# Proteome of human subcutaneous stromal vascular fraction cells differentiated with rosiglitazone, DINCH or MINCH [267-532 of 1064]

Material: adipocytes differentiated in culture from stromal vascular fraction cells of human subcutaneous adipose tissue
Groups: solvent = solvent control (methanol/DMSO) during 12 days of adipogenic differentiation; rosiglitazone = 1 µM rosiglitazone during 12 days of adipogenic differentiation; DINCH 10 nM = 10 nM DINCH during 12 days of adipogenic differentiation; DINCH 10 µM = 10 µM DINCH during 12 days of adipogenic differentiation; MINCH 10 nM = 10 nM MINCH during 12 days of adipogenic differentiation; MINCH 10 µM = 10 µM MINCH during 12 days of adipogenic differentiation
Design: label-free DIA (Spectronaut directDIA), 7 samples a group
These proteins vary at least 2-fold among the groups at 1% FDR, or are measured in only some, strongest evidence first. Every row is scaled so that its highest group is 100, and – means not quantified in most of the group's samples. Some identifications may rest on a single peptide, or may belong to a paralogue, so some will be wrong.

gene	protein id	solvent	rosiglitazone	DINCH 10 nM	DINCH 10 µM	MINCH 10 nM	MINCH 10 µM
GFM1	Q96RP9	24	100	32	30	30	42
GOSR1	O95249	14	100	46	32	33	34
IBA57	Q5T440	26	100	34	35	35	39
CLPB	Q9H078	29	100	39	37	38	47
CDC42EP1	Q00587	100	29	66	67	71	64
BGN	P21810	100	22	56	55	51	49
GSTZ1	O43708	25	100	26	27	28	39
ATP5PO	P48047	28	100	34	36	35	47
RPLP2	P05387	92	10	86	83	100	70
PKD2	Q13563	100	30	59	59	59	53
QPRT	Q15274	28	100	26	26	27	43
TMPO	P42166	100	32	73	75	73	62
MGST3	O14880	15	100	20	18	16	22
WARS1	P23381	100	25	45	49	46	44
NDUFAF7	Q7L592	28	100	36	35	36	44
TMCO1	Q9UM00	30	100	39	38	38	48
ECI2	O75521	27	100	35	36	35	43
MPST	P25325	31	100	36	37	37	42
TARS2	Q9BW92	23	100	33	29	32	43
CCDC51	Q96ER9	16	100	30	30	27	35
CCN2	P29279	100	17	47	58	52	43
PDLIM4	P50479	100	26	76	76	76	68
MTHFD1	P11586	29	100	36	33	35	40
CAVIN2	O95810	30	100	37	40	40	48
MT-ATP6	P00846	29	100	36	35	34	46
PIR	O00625	30	100	41	44	42	49
HIGD1A	Q9Y241	17	100	38	33	37	40
ACAD10	Q6JQN1	20	100	21	20	24	27
HSPA12A	O43301	33	100	34	36	36	41
TRMT10C	Q7L0Y3	25	100	33	32	32	40
MMUT	P22033	26	100	32	33	32	41
SARS2	Q9NP81	20	100	28	25	30	32
SAMHD1	Q9Y3Z3	23	52	93	92	100	86
TMSB10	P63313	89	10	93	97	100	70
UQCRC1	P31930	24	100	33	32	32	42
CAV2	P51636	23	100	34	30	34	34
GRPEL1	Q9HAV7	24	100	34	35	35	42
GDE1	Q9NZC3	26	100	29	30	32	39
ARMC9	Q7Z3E5	100	27	73	78	74	68
LONP1	P36776	39	100	35	36	37	41
DHODH	Q02127	21	100	33	35	35	41
GBE1	Q04446	29	100	45	44	51	52
CRYAB	P02511	26	100	48	47	49	60
COL5A1	P20908	100	26	62	60	63	64
CLIC6	Q96NY7	24	100	52	52	55	60
ACSL3	O95573	40	100	35	32	35	39
GLIPR2	Q9H4G4	53	100	35	35	35	36
SDC2	P34741	100	26	57	53	55	48
SORBS1	Q9BX66	32	100	66	70	75	81
EHBP1	Q8NDI1	31	100	33	33	34	38
MT-CO2	P00403	27	100	35	35	35	45
AGK	Q53H12	33	100	39	41	40	48
LGALS3BP	Q08380	27	100	31	31	29	36
ACAD9	Q9H845	28	100	36	36	36	46
LAMA2	P24043	35	40	94	100	93	78
VDAC2	P45880	32	100	37	40	38	45
FHL1	Q13642	24	100	38	39	38	48
SERPINE2	P07093	100	20	44	50	46	42
FUNDC2	Q9BWH2	31	100	37	37	40	43
BCL2L13	Q9BXK5	23	100	32	30	36	34
ATP5PB	P24539	31	100	40	39	39	48
SLC25A5	P05141	29	100	38	37	38	50
ACSF3	Q4G176	29	100	34	32	36	42
OSBPL11	Q9BXB4	25	100	29	26	29	34
NDUFAF4	Q9P032	25	100	34	33	35	49
ACOT13	Q9NPJ3	32	100	37	36	36	49
COX4I1	P13073	26	100	33	34	36	42
FBLN1	P23142	100	27	85	95	85	81
DES	P17661	100	21	29	27	26	27
KYAT3	Q6YP21	34	100	35	37	38	41
ARL6IP5	O75915	29	100	39	37	40	48
BCKDK	O14874	22	100	36	37	37	38
CHCHD3	Q9NX63	33	100	39	41	40	48
RDH13	Q8NBN7	22	100	37	39	37	45
MICOS10	Q5TGZ0	21	100	35	29	32	33
MYO5A	Q9Y4I1	7	100	17	18	15	15
HSD17B10	Q99714	29	100	34	35	35	42
ATP5F1A	P25705	34	100	38	38	38	48
COL1A1	P02452	100	22	66	64	71	67
NDUFS1	P28331	33	100	37	37	37	42
CRLF1	O75462	32	47	95	100	97	94
RAI14	Q9P0K7	100	34	73	73	74	68
MYO1B	O43795	100	36	57	58	61	60
TALDO1	P37837	38	100	37	37	39	42
EPHX1	P07099	35	100	50	48	52	61
SLC25A6	P12236	34	100	41	43	42	56
NDUFS7	O75251	32	100	36	38	36	43
ATP5F1E	P56381	13	100	27	29	24	30
ASPH	Q12797	39	100	41	41	42	50
NEGR1	Q7Z3B1	43	34	95	100	96	84
MRPS17	Q9Y2R5	14	100	43	44	31	40
CMBL	Q96DG6	34	100	43	42	44	51
IDH2	P48735	35	100	41	46	46	56
AUH	Q13825	25	100	34	33	39	44
TIMM23	O14925	21	100	31	28	32	36
MYL6	P60660	100	13	66	66	76	60
UQCR10	Q9UDW1	25	100	35	33	34	40
ASNS	P08243	100	29	66	69	69	65
NIT2	Q9NQR4	38	100	44	46	46	50
PAPSS2	O95340	100	37	89	93	91	82
GSDME	O60443	100	30	58	60	59	54
PLS3	P13797	100	33	71	72	73	69
TIMM50	Q3ZCQ8	27	100	32	30	35	39
TCEAL3	Q969E4	68	22	92	91	100	87
HCCS	P53701	33	100	40	39	44	49
CST3	P01034	33	100	62	59	53	60
NDUFB6	O95139	23	100	35	37	34	39
MECR	Q9BV79	30	100	35	36	35	39
HSPB7	Q9UBY9	73	26	97	100	99	83
RMDN1	Q96DB5	34	100	39	37	41	49
APOO	Q9BUR5	24	100	28	29	28	36
COL1A2	P08123	100	25	71	74	75	74
PFKFB3	Q16875	31	100	34	33	34	37
MICAL2	O94851	100	30	49	51	48	47
NDUFS2	O75306	34	100	37	38	40	47
ALDH3B1	P43353	25	100	40	38	37	36
GHITM	Q9H3K2	36	100	43	45	43	47
MELTF	P08582	100	29	52	61	56	51
ATP5MG	O75964	33	100	37	39	39	52
IMMT	Q16891	38	100	41	42	43	49
PGM2L1	Q6PCE3	100	36	69	78	69	69
FAM162A	Q96A26	29	100	45	44	45	52
GLUD1	P00367	36	100	45	44	45	51
APMAP	Q9HDC9	29	100	32	31	35	42
SLC25A52	Q3SY17	27	100	33	28	32	42
TIMM44	O43615	33	100	39	38	41	46
ECI1	P42126	31	100	34	33	34	42
NID1	P14543	37	100	51	59	55	61
NDUFA8	P51970	27	100	35	33	36	43
LGMN	Q99538	100	26	54	54	55	50
CTHRC1	Q96CG8	72	22	94	94	100	89
XPNPEP3	Q9NQH7	30	100	35	36	36	41
ATP5F1C	P36542	37	100	42	44	41	54
FBLN5	Q9UBX5	37	20	86	100	92	82
RAPH1	Q70E73	100	36	81	82	80	73
ATP5F1B	P06576	35	100	37	38	39	46
NRCAM	Q92823	23	100	68	66	71	70
CDC42EP4	Q9H3Q1	35	100	56	54	61	64
TTC38	Q5R3I4	34	100	40	42	45	51
PDLIM7	Q9NR12	100	32	75	75	77	74
LARS2	Q15031	29	100	42	42	41	55
MRPL23	Q16540	36	100	47	43	48	56
GYS1	P13807	28	100	42	44	44	50
CYB5A	P00167	18	100	42	37	48	52
UQCRQ	O14949	22	100	30	31	28	42
NDUFA6	P56556	25	100	30	32	29	37
RMDN3	Q96TC7	33	100	33	33	36	42
WFS1	O76024	37	100	38	42	41	45
PMPCA	Q10713	33	100	43	42	42	54
COMP	P49747	88	30	100	100	98	80
COA3	Q9Y2R0	15	100	29	28	28	32
PTGR3	Q8N4Q0	27	100	38	34	31	40
PHB1	P35232	39	100	44	44	44	50
SNCG	O76070	28	100	39	45	46	54
BCAP31	P51572	38	100	42	41	43	47
GSTK1	Q9Y2Q3	30	100	44	43	46	55
SLC7A5	Q01650	100	32	62	58	58	53
ABCB10	Q9NRK6	33	100	40	38	40	51
COL16A1	Q07092	100	27	62	65	59	55
MSRA	Q9UJ68	31	100	33	32	33	41
TIMP1	P01033	100	27	82	81	78	73
RIDA	P52758	29	100	40	41	42	44
SLC25A13	Q9UJS0	37	100	38	40	42	49
OPA3	Q9H6K4	27	100	34	37	37	43
DHRS4	Q9BTZ2	36	100	43	46	46	54
TCEA1	P23193	100	34	62	64	65	58
NQO2	P16083	34	100	37	39	39	35
HSPA9	P38646	37	100	37	38	38	45
ALDOC	P09972	16	100	21	21	22	25
ALDH1B1	P30837	32	100	34	34	34	44
PDGFRB	P09619	100	34	88	86	88	86
ARHGEF2	Q92974	100	41	58	57	59	58
ROMO1	P60602	29	100	34	40	41	49
ATL2	Q8NHH9	32	100	36	34	37	40
TKT	P29401	41	100	44	43	45	51
PHB2	Q99623	41	100	46	47	46	54
CARHSP1	Q9Y2V2	88	30	100	86	95	82
APIP	Q96GX9	31	100	38	33	37	37
PACS1	Q6VY07	100	39	62	64	64	61
ABHD10	Q9NUJ1	35	100	36	40	37	41
CDH11	P55287	100	36	81	79	79	73
SMOC2	Q9H3U7	39	20	100	96	92	77
MACROD1	Q9BQ69	32	100	38	39	38	40
SAMM50	Q9Y512	41	100	44	43	45	55
PGM1	P36871	39	100	39	42	42	48
MRPL18	Q9H0U6	30	100	43	46	45	51
COL5A2	P05997	100	28	65	61	67	65
TACO1	Q9BSH4	21	100	31	32	31	37
SORBS2	O94875	100	27	49	48	57	54
HIBADH	P31937	34	100	36	39	38	43
MRPL45	Q9BRJ2	32	100	43	42	40	50
VDAC3	Q9Y277	37	100	43	46	45	50
HSPB3	Q12988	27	100	47	49	56	65
CTNNA1	P35221	100	38	76	75	76	69
CORO2B	Q9UQ03	100	22	36	37	43	36
CARS2	Q9HA77	38	100	46	49	48	55
PPA2	Q9H2U2	33	100	43	41	43	48
NDUFAF2	Q8N183	32	100	40	38	41	49
DAB2	P98082	100	40	81	77	78	71
DECR2	Q9NUI1	35	100	48	49	52	62
PSAT1	Q9Y617	100	27	57	60	59	53
P3H3	Q8IVL6	100	37	75	79	78	75
NDUFV1	P49821	41	100	45	46	47	54
PMPCB	O75439	35	100	43	44	42	50
MMAA	Q8IVH4	31	100	40	40	39	43
PPP2R5A	Q15172	28	100	34	35	38	39
GGCT	O75223	39	100	44	42	45	48
P4HA2	O15460	100	36	76	78	77	68
HSD17B11	Q8NBQ5	91	43	93	98	100	92
OXA1L	Q15070	33	100	42	44	47	56
GOLIM4	O00461	96	39	99	100	88	81
NDUFS3	O75489	36	100	39	41	44	56
CLPTM1	O96005	37	100	45	42	48	51
ME2	P23368	45	100	43	43	45	46
C4BPA	P04003	22	100	22	25	29	32
LDHB	P07195	42	100	47	48	50	53
NFS1	Q9Y697	35	100	42	41	40	47
MRPL47	Q9HD33	36	100	50	47	50	56
MRPL39	Q9NYK5	30	100	40	48	42	55
GARS1	P41250	100	38	68	72	70	64
PRDX6	P30041	44	100	44	45	48	51
CEP170	Q5SW79	100	41	64	61	62	55
PITRM1	Q5JRX3	36	100	47	46	46	54
FLNC	Q14315	100	30	74	71	73	65
CASP1	P29466	31	100	33	32	28	26
PTGS1	P23219	72	37	100	95	97	87
PPP1R18	Q6NYC8	100	41	86	87	86	80
AQP1	P29972	57	26	100	98	76	61
LYPLAL1	Q5VWZ2	35	100	35	40	35	48
ACOX2	Q99424	37	100	41	43	45	46
TMBIM1	Q969X1	25	100	40	38	44	53
MYOF	Q9NZM1	100	41	87	85	87	84
TMX2	Q9Y320	41	100	47	47	48	54
DCUN1D3	Q8IWE4	34	100	48	46	48	50
COL12A1	Q99715	100	27	69	73	70	65
AKR1B1	P15121	42	100	44	44	45	51
LARP6	Q9BRS8	100	30	48	48	49	37
EFEMP1	Q12805	80	26	98	100	97	79
FMNL3	Q8IVF7	100	37	61	62	62	58
TOMM22	Q9NS69	31	100	37	40	41	41
NIPSNAP2	O75323	35	100	40	37	41	44
DCLK1	O15075	100	35	83	89	88	75
FLNB	O75369	100	37	82	84	84	80
HMGB2	P26583	86	40	100	94	92	85
ILVBL	A1L0T0	37	100	37	34	35	42
KCTD12	Q96CX2	100	40	73	73	76	74
PGAM5	Q96HS1	44	100	52	50	51	61
NNT	Q13423	39	100	49	49	48	61
CYP51A1	Q16850	42	100	45	44	45	43
MRPL13	Q9BYD1	37	100	51	48	52	62
SIRT3	Q9NTG7	29	100	38	38	39	45
ZYX	Q15942	100	43	95	97	95	93
PCYOX1	Q9UHG3	40	100	51	52	52	59
CRELD1	Q96HD1	26	100	52	53	47	53
NAMPT	P43490	38	100	43	43	45	50
TMEM126A	Q9H061	37	100	40	41	41	50
MT-ND3	P03897	19	100	30	31	37	32
HAGH	Q16775	40	100	43	41	42	48
ESYT1	Q9BSJ8	46	100	45	45	46	54
OPA1	O60313	40	100	45	46	44	51
CALD1	Q05682	100	34	82	84	83	75
CTNNB1	P35222	100	37	73	73	74	67
TJP2	Q9UDY2	27	100	44	42	44	53
MCAM	P43121	39	100	33	32	37	43
IARS2	Q9NSE4	44	100	48	49	49	57
NIBAN2	Q96TA1	100	41	89	92	91	87